Protein levels in laser-microdissected inner epidermis of human skin: healthy donors versus non-lesional and lesional psoriasis skin

Skin biopsies from healthy volunteers and from psoriasis patients were fixed in formalin and embedded in paraffin. The living epidermis below the stratum corneum was then cut out by laser-capture microdissection and analysed by label-free mass spectrometry. Plaque psoriasis is a chronic inflammatory skin disease driven largely by the IL-23/IL-17 axis, in which keratinocytes proliferate rapidly and differentiate abnormally. Each patient gave both a lesional (plaque) and a non-lesional (uninvolved) sample, while the healthy samples come from separate donors.

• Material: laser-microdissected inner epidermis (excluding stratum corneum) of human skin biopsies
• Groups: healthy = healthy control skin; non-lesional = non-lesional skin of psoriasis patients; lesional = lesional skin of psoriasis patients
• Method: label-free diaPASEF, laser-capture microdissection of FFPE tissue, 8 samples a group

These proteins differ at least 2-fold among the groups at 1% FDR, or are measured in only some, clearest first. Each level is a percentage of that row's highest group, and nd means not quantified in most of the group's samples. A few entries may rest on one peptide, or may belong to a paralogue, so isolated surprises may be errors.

• S100A9 Protein S100-A9 [P06702]	healthy = 1, non-lesional = 3, lesional = 100
• S100A7 Protein S100-A7 [P31151]	healthy = 1, non-lesional = 7, lesional = 100
• KRT16 Keratin, type I cytoskeletal 16 [P08779]	healthy = 5, non-lesional = 6, lesional = 100
• S100A8 Protein S100-A8 [P05109]	healthy = 2, non-lesional = 2, lesional = 100
• TYMP Thymidine phosphorylase [P19971]	healthy = 6, non-lesional = 12, lesional = 100
• KRT17 Keratin, type I cytoskeletal 17 [Q04695]	healthy = 7, non-lesional = 8, lesional = 100
• SERPINB3 Serpin B3 [P29508]	healthy = 4, non-lesional = 4, lesional = 100
• KRT6A Keratin, type II cytoskeletal 6A [P02538]	healthy = 4, non-lesional = 9, lesional = 100
• SERPINB4 Serpin B4 [P48594]	healthy = nd, non-lesional = 4, lesional = 100
• KRT6B Keratin, type II cytoskeletal 6B [P04259]	healthy = 7, non-lesional = 9, lesional = 100
• HMGCS1 Hydroxymethylglutaryl-CoA synthase, cytoplasmic [Q01581]	healthy = 29, non-lesional = 20, lesional = 100
• MYH14 Myosin-14 [Q7Z406]	healthy = 100, non-lesional = 74, lesional = 15
• NAMPT Nicotinamide phosphoribosyltransferase [P43490]	healthy = 32, non-lesional = 33, lesional = 100
• STAT1 Signal transducer and activator of transcription 1-alpha/beta [P42224]	healthy = 22, non-lesional = 34, lesional = 100
• SCIN Scinderin [Q9Y6U3]	healthy = 100, non-lesional = 72, lesional = 15
• KRT8 Keratin, type II cytoskeletal 8 [P05787]	healthy = 8, non-lesional = 14, lesional = 100
• KRT75 Keratin, type II cytoskeletal 75 [O95678]	healthy = 10, non-lesional = 29, lesional = 100
• AKR1B10 Aldo-keto reductase family 1 member B10 [O60218]	healthy = 12, non-lesional = 12, lesional = 100
• SLC3A2 Amino acid transporter heavy chain SLC3A2 [P08195]	healthy = 21, non-lesional = 29, lesional = 100
• NPM3 Nucleoplasmin-3 [O75607]	healthy = 17, non-lesional = 21, lesional = 100
• BSG Basigin [P35613]	healthy = 37, non-lesional = 56, lesional = 100
• LGALS3 Galectin-3 [P17931]	healthy = 100, non-lesional = 94, lesional = 29
• DDX21 Nucleolar RNA helicase 2 [Q9NR30]	healthy = 38, non-lesional = 41, lesional = 100
• MX1 Interferon-induced GTP-binding protein Mx1 [P20591]	healthy = nd, non-lesional = 8, lesional = 100
• PDCD4 Programmed cell death protein 4 [Q53EL6]	healthy = 96, non-lesional = 100, lesional = 38
• ACTN1 Alpha-actinin-1 [P12814]	healthy = 23, non-lesional = 37, lesional = 100
• CRIP1 Cysteine-rich protein 1 [P50238]	healthy = 100, non-lesional = 89, lesional = 13
• EPHX2 Bifunctional epoxide hydrolase 2 [P34913]	healthy = 100, non-lesional = 73, lesional = 33
• HSP90AB1 Heat shock protein HSP 90-beta [P08238]	healthy = 45, non-lesional = 50, lesional = 100
• ACAT1 Acetyl-CoA acetyltransferase, mitochondrial [P24752]	healthy = 100, non-lesional = 73, lesional = 37
• GAN Gigaxonin [Q9H2C0]	healthy = 100, non-lesional = 75, lesional = 26
• DSC2 Desmocollin-2 [Q02487]	healthy = 32, non-lesional = 35, lesional = 100
• DSG3 Desmoglein-3 [P32926]	healthy = 30, non-lesional = 46, lesional = 100
• BBOX1 Gamma-butyrobetaine dioxygenase [O75936]	healthy = 100, non-lesional = 80, lesional = 33
• HSPH1 Heat shock protein 105 kDa [Q92598]	healthy = 50, non-lesional = 46, lesional = 100
• KRT2 Keratin, type II cytoskeletal 2 epidermal [P35908]	healthy = 100, non-lesional = 67, lesional = 17
• YBX1 Y-box-binding protein 1 [P67809]	healthy = 39, non-lesional = 50, lesional = 100
• ATP1B1 Sodium/potassium-transporting ATPase subunit beta-1 [P05026]	healthy = 25, non-lesional = 25, lesional = 100
• IFITM3 Interferon-induced transmembrane protein 3 [Q01628]	healthy = 22, non-lesional = 28, lesional = 100
• IVL Involucrin [P07476]	healthy = 38, non-lesional = 29, lesional = 100
• LANCL1 Glutathione S-transferase LANCL1 [O43813]	healthy = 100, non-lesional = 88, lesional = 38
• FLG2 Filaggrin-2 [Q5D862]	healthy = 100, non-lesional = 54, lesional = 17
• GPNMB Transmembrane glycoprotein NMB [Q14956]	healthy = 100, non-lesional = 59, lesional = 16
• SPTBN2 Spectrin beta chain, non-erythrocytic 2 [O15020]	healthy = 100, non-lesional = 86, lesional = 42
• SERPINA12 Serpin A12 [Q8IW75]	healthy = 100, non-lesional = 74, lesional = 27
• HYOU1 Hypoxia up-regulated protein 1 [Q9Y4L1]	healthy = 46, non-lesional = 49, lesional = 100
• PSME3 Proteasome activator complex subunit 3 [P61289]	healthy = 42, non-lesional = 52, lesional = 100
• FLG Filaggrin [P20930]	healthy = 100, non-lesional = 41, lesional = 20
• THEM5 Acyl-coenzyme A thioesterase THEM5 [Q8N1Q8]	healthy = 100, non-lesional = 95, lesional = 38
• CRABP2 Cellular retinoic acid-binding protein 2 [P29373]	healthy = 26, non-lesional = 23, lesional = 100
• ABCA12 Glucosylceramide transporter ABCA12 [Q86UK0]	healthy = 56, non-lesional = 36, lesional = 100
• FSCN1 Fascin [Q16658]	healthy = 41, non-lesional = 53, lesional = 100
• PLLP Plasmolipin [Q9Y342]	healthy = 97, non-lesional = 100, lesional = 25
• CAMSAP3 Calmodulin-regulated spectrin-associated protein 3 [Q9P1Y5]	healthy = 100, non-lesional = 81, lesional = 47
• AAMDC Mth938 domain-containing protein [Q9H7C9]	healthy = 100, non-lesional = 81, lesional = 31
• DSC1 Desmocollin-1 [Q08554]	healthy = 100, non-lesional = 78, lesional = 37
• STAT3 Signal transducer and activator of transcription 3 [P40763]	healthy = 47, non-lesional = 56, lesional = 100
• NSDHL Sterol-4-alpha-carboxylate 3-dehydrogenase, decarboxylating [Q15738]	healthy = 44, non-lesional = 51, lesional = 100
• AGFG2 Arf-GAP domain and FG repeat-containing protein 2 [O95081]	healthy = 100, non-lesional = 77, lesional = 31
• TUFT1 Tuftelin [Q9NNX1]	healthy = 100, non-lesional = 89, lesional = 47
• SOD3 Extracellular superoxide dismutase [Cu-Zn] [P08294]	healthy = 100, non-lesional = 89, lesional = 32
• KRT10 Keratin, type I cytoskeletal 10 [P13645]	healthy = 100, non-lesional = 83, lesional = 41
• AHNAK2 Protein AHNAK2 [Q8IVF2]	healthy = 100, non-lesional = 95, lesional = 44
• CPQ Carboxypeptidase Q [Q9Y646]	healthy = 100, non-lesional = 69, lesional = 27
• HSPA2 Heat shock-related 70 kDa protein 2 [P54652]	healthy = 100, non-lesional = 78, lesional = 34
• RRM1 Ribonucleoside-diphosphate reductase large subunit [P23921]	healthy = 41, non-lesional = 46, lesional = 100
• SPTAN1 Spectrin alpha chain, non-erythrocytic 1 [Q13813]	healthy = 100, non-lesional = 94, lesional = 48
• DDX5 Probable ATP-dependent RNA helicase DDX5 [P17844]	healthy = 48, non-lesional = 53, lesional = 100
• TRAP1 Heat shock protein 75 kDa, mitochondrial [Q12931]	healthy = 45, non-lesional = 57, lesional = 100
• FGD6 FYVE, RhoGEF and PH domain-containing protein 6 [Q6ZV73]	healthy = 88, non-lesional = 100, lesional = 27
• LGALS3BP Galectin-3-binding protein [Q08380]	healthy = 31, non-lesional = 46, lesional = 100
• CARHSP1 Calcium-regulated heat-stable protein 1 [Q9Y2V2]	healthy = 29, non-lesional = 35, lesional = 100
• CLDN1 Claudin-1 [O95832]	healthy = 94, non-lesional = 100, lesional = 32
• SUSD2 Sushi domain-containing protein 2 [Q9UGT4]	healthy = 100, non-lesional = 59, lesional = 27
• ASAH1 Acid ceramidase [Q13510]	healthy = 100, non-lesional = 76, lesional = 40
• HM13 Signal peptide peptidase [Q8TCT9]	healthy = 46, non-lesional = 50, lesional = 100
• NFIB Nuclear factor 1 B-type [O00712]	healthy = 100, non-lesional = 77, lesional = 40
• SUB1 Activated RNA polymerase II transcriptional coactivator p15 [P53999]	healthy = 37, non-lesional = 49, lesional = 100
• OAS3 2'-5'-oligoadenylate synthase 3 [Q9Y6K5]	healthy = 28, non-lesional = 37, lesional = 100
• GDPD2 Glycerophosphoinositol inositolphosphodiesterase GDPD2 [Q9HCC8]	healthy = 93, non-lesional = 100, lesional = 38
• GATM Glycine amidinotransferase, mitochondrial [P50440]	healthy = 100, non-lesional = 86, lesional = 38
• COBL Protein cordon-bleu [O75128]	healthy = 100, non-lesional = 98, lesional = 41
• MACROD1 ADP-ribose glycohydrolase MACROD1 [Q9BQ69]	healthy = 94, non-lesional = 100, lesional = 42
• SEPTIN4 Septin-4 [O43236]	healthy = 100, non-lesional = 63, lesional = 31
• FABP5 Fatty acid-binding protein 5 [Q01469]	healthy = 25, non-lesional = 20, lesional = 100
• PDZK1IP1 PDZK1-interacting protein 1 [Q13113]	healthy = 37, non-lesional = 41, lesional = 100
• ALAD Delta-aminolevulinic acid dehydratase [P13716]	healthy = 100, non-lesional = 80, lesional = 42
• UBE2L6 Ubiquitin/ISG15-conjugating enzyme E2 L6 [O14933]	healthy = 24, non-lesional = 24, lesional = 100
• SCEL Sciellin [O95171]	healthy = 100, non-lesional = 70, lesional = 34
• LGALS7 Galectin-7 [P47929]	healthy = 100, non-lesional = 81, lesional = 36
• ETHE1 Persulfide dioxygenase ETHE1, mitochondrial [O95571]	healthy = 32, non-lesional = 31, lesional = 100
• ACLY ATP-citrate synthase [P53396]	healthy = 46, non-lesional = 48, lesional = 100
• H1-0 Histone H1.0 [P07305]	healthy = 95, non-lesional = 100, lesional = 44
• CRIP2 Cysteine-rich protein 2 [P52943]	healthy = 100, non-lesional = 100, lesional = 42
• GLOD4 Glyoxalase domain-containing protein 4 [Q9HC38]	healthy = 100, non-lesional = 88, lesional = 48
• PLA2G4B Cytosolic phospholipase A2 beta [P0C869]	healthy = 34, non-lesional = 53, lesional = 100
• SH3GLB2 Endophilin-B2 [Q9NR46]	healthy = 88, non-lesional = 100, lesional = 43
• H1-10 Histone H1.10 [Q92522]	healthy = 99, non-lesional = 100, lesional = 48
• CKAP4 Cytoskeleton-associated protein 4 [Q07065]	healthy = 50, non-lesional = 55, lesional = 100
• PPOX Protoporphyrinogen oxidase [P50336]	healthy = 100, non-lesional = 98, lesional = 44
• DAPL1 Death-associated protein-like 1 [A0PJW8]	healthy = 92, non-lesional = 100, lesional = 42
• KLK10 Kallikrein-10 [O43240]	healthy = 37, non-lesional = 42, lesional = 100
• DDAH1 N(G),N(G)-dimethylarginine dimethylaminohydrolase 1 [O94760]	healthy = 100, non-lesional = 73, lesional = 35
• SELENBP1 Methanethiol oxidase [Q13228]	healthy = 100, non-lesional = 96, lesional = 46
• SRSF6 Serine/arginine-rich splicing factor 6 [Q13247]	healthy = 50, non-lesional = 66, lesional = 100
• CYBRD1 Plasma membrane ascorbate-dependent reductase CYBRD1 [Q53TN4]	healthy = 100, non-lesional = 99, lesional = 46
• CORO1A Coronin-1A [P31146]	healthy = 29, non-lesional = 32, lesional = 100
• DNASE2 Deoxyribonuclease-2-alpha [O00115]	healthy = 100, non-lesional = 72, lesional = 35
• MCM6 DNA replication licensing factor MCM6 [Q14566]	healthy = 48, non-lesional = 60, lesional = 100
• ALDH3A2 Aldehyde dehydrogenase family 3 member A2 [P51648]	healthy = 100, non-lesional = 100, lesional = 47
• VSNL1 Visinin-like protein 1 [P62760]	healthy = nd, non-lesional = 38, lesional = 100
• PLA2G4F Cytosolic phospholipase A2 zeta [Q68DD2]	healthy = 100, non-lesional = 89, lesional = 48
• TFRC Transferrin receptor protein 1 [P02786]	healthy = 42, non-lesional = 52, lesional = 100
• ZFYVE21 Zinc finger FYVE domain-containing protein 21 [Q9BQ24]	healthy = 100, non-lesional = 65, lesional = 29
• SLC2A1 Solute carrier family 2, facilitated glucose transporter member 1 [P11166]	healthy = 46, non-lesional = 52, lesional = 100
• PDLIM2 PDZ and LIM domain protein 2 [Q96JY6]	healthy = 100, non-lesional = 96, lesional = 48
• MRPL14 Large ribosomal subunit protein uL14m [Q6P1L8]	healthy = nd, non-lesional = 34, lesional = 100
• FGFBP1 Fibroblast growth factor-binding protein 1 [Q14512]	healthy = 40, non-lesional = 55, lesional = 100
• TMEM165 Putative divalent cation/proton antiporter TMEM165 [Q9HC07]	healthy = 37, non-lesional = 50, lesional = 100
• IGHA1 Immunoglobulin heavy constant alpha 1 [P01876]	healthy = 31, non-lesional = 54, lesional = 100
• HSPA1A Heat shock 70 kDa protein 1A [P0DMV8]	healthy = 100, non-lesional = 100, lesional = 50
• KRT1 Keratin, type II cytoskeletal 1 [P04264]	healthy = 100, non-lesional = 100, lesional = 48
• S100A2 Protein S100-A2 [P29034]	healthy = 39, non-lesional = 37, lesional = 100
• GATA3 Trans-acting T-cell-specific transcription factor GATA-3 [P23771]	healthy = 100, non-lesional = 93, lesional = 42
• PNP Purine nucleoside phosphorylase [P00491]	healthy = 43, non-lesional = 56, lesional = 100
• GSTM2 Glutathione S-transferase Mu 2 [P28161]	healthy = 100, non-lesional = 87, lesional = 38
• LGALSL Galectin-related protein [Q3ZCW2]	healthy = 100, non-lesional = 61, lesional = 47
• DNAJB4 DnaJ homolog subfamily B member 4 [Q9UDY4]	healthy = 100, non-lesional = 72, lesional = 47
• KANK2 KN motif and ankyrin repeat domain-containing protein 2 [Q63ZY3]	healthy = 100, non-lesional = 80, lesional = 46
• SLC1A5 Neutral amino acid transporter B(0) [Q15758]	healthy = nd, non-lesional = 32, lesional = 100
• SOD1 Superoxide dismutase [Cu-Zn] [P00441]	healthy = 100, non-lesional = 88, lesional = 44
• A2ML1 Alpha-2-macroglobulin-like protein 1 [A8K2U0]	healthy = 37, non-lesional = 45, lesional = 100
• PSMG1 Proteasome assembly chaperone 1 [O95456]	healthy = 47, non-lesional = 59, lesional = 100
• DDX60L Probable ATP-dependent RNA helicase DDX60-like [Q5H9U9]	healthy = 37, non-lesional = 30, lesional = 100
• PGAM5 Serine/threonine-protein phosphatase PGAM5, mitochondrial [Q96HS1]	healthy = 48, non-lesional = 59, lesional = 100
• CLCA4 Calcium-activated chloride channel regulator 4 [Q14CN2]	healthy = nd, non-lesional = 100, lesional = 32
• SDC4 Syndecan-4 [P31431]	healthy = 88, non-lesional = 100, lesional = 45
• CRYAB Alpha-crystallin B chain [P02511]	healthy = 100, non-lesional = 84, lesional = 36
• ASNS Asparagine synthetase [glutamine-hydrolyzing] [P08243]	healthy = 49, non-lesional = 54, lesional = 100
• FAM110C Protein FAM110C [Q1W6H9]	healthy = nd, non-lesional = 47, lesional = 100
• TXNDC5 Thioredoxin domain-containing protein 5 [Q8NBS9]	healthy = 60, non-lesional = 44, lesional = 100
• FDFT1 Squalene synthase [P37268]	healthy = nd, non-lesional = 42, lesional = 100
• STAT2 Signal transducer and activator of transcription 2 [P52630]	healthy = 49, non-lesional = 54, lesional = 100
• GLUL Glutamine synthetase [P15104]	healthy = nd, non-lesional = 38, lesional = 100
• VAT1 Synaptic vesicle membrane protein VAT-1 homolog [Q99536]	healthy = 100, non-lesional = 72, lesional = 43
• RNASE7 Ribonuclease 7 [Q9H1E1]	healthy = 100, non-lesional = nd, lesional = 39
• TPPP3 Tubulin polymerization-promoting protein family member 3 [Q9BW30]	healthy = 71, non-lesional = 100, lesional = 39
• LRRC59 Leucine-rich repeat-containing protein 59 [Q96AG4]	healthy = 47, non-lesional = 51, lesional = 100
• DERL1 Derlin-1 [Q9BUN8]	healthy = 49, non-lesional = 58, lesional = 100
• SERPINB13 Serpin B13 [Q9UIV8]	healthy = 56, non-lesional = 36, lesional = 100
• CNTN1 Contactin-1 [Q12860]	healthy = 100, non-lesional = 72, lesional = 38
• TXNDC17 Thioredoxin domain-containing protein 17 [Q9BRA2]	healthy = 50, non-lesional = 56, lesional = 100
• STMN1 Stathmin [P16949]	healthy = 50, non-lesional = 57, lesional = 100
• INTS10 Integrator complex subunit 10 [Q9NVR2]	healthy = 46, non-lesional = 77, lesional = 100
• OARD1 ADP-ribose glycohydrolase OARD1 [Q9Y530]	healthy = 100, non-lesional = 89, lesional = 48
• TGM1 Protein-glutamine gamma-glutamyltransferase K [P22735]	healthy = 49, non-lesional = 45, lesional = 100
• SNX21 Sorting nexin-21 [Q969T3]	healthy = 100, non-lesional = 91, lesional = 40
• SRGAP2 SLIT-ROBO Rho GTPase-activating protein 2 [O75044]	healthy = 100, non-lesional = 92, lesional = 48
• PHF6 PHD finger protein 6 [Q8IWS0]	healthy = 100, non-lesional = 47, lesional = 45
• POF1B Protein POF1B [Q8WVV4]	healthy = 100, non-lesional = 75, lesional = 45
• SERPINB1 Leukocyte elastase inhibitor [P30740]	healthy = 49, non-lesional = 56, lesional = 100
• SCCPDH Saccharopine dehydrogenase-like oxidoreductase [Q8NBX0]	healthy = 94, non-lesional = 100, lesional = 49
• SLC35F6 Solute carrier family 35 member F6 [Q8N357]	healthy = 100, non-lesional = 81, lesional = 46
• BDH2 Dehydrogenase/reductase SDR family member 6 [Q9BUT1]	healthy = 100, non-lesional = 86, lesional = 49
• PC Pyruvate carboxylase, mitochondrial [P11498]	healthy = 44, non-lesional = 45, lesional = 100
• HLA-A HLA class I histocompatibility antigen, A alpha chain [P04439]	healthy = 40, non-lesional = 100, lesional = 87
• MAPRE2 Microtubule-associated protein RP/EB family member 2 [Q15555]	healthy = 100, non-lesional = 75, lesional = 49
• CASP14 Caspase-14 [P31944]	healthy = 100, non-lesional = 89, lesional = 48
• MAPRE3 Microtubule-associated protein RP/EB family member 3 [Q9UPY8]	healthy = 100, non-lesional = 70, lesional = 43
• GBP1 Guanylate-binding protein 1 [P32455]	healthy = 46, non-lesional = 57, lesional = 100
• TRIM22 E3 ubiquitin-protein ligase TRIM22 [Q8IYM9]	healthy = nd, non-lesional = 47, lesional = 100
• SERPINH1 Serpin H1 [P50454]	healthy = 46, non-lesional = 56, lesional = 100
• EIF4A2 Eukaryotic initiation factor 4A-II [Q14240]	healthy = 100, non-lesional = 92, lesional = 46
• SERPINB2 Plasminogen activator inhibitor 2 [P05120]	healthy = 100, non-lesional = 76, lesional = 47
• ESPN Espin [B1AK53]	healthy = 87, non-lesional = 100, lesional = 47
• NES Nestin [P48681]	healthy = 100, non-lesional = 86, lesional = 47

The proteins that peak in lesional epidermis form a textbook psoriasis signature: the antimicrobial S100A7, S100A8 and S100A9, the wound-associated keratins KRT6A, KRT6B, KRT16 and KRT17, and the serpins SERPINB3 and SERPINB4. Interferon-response proteins also peak there, with STAT1 highest in lesions and MX1 not detected in healthy epidermis, as does the cholesterol-synthesis enzyme HMGCS1. Non-lesional epidermis mostly resembles healthy epidermis, but the healthy samples come from different people than the patient samples, so part of any healthy-versus-patient difference may reflect inter-individual variation.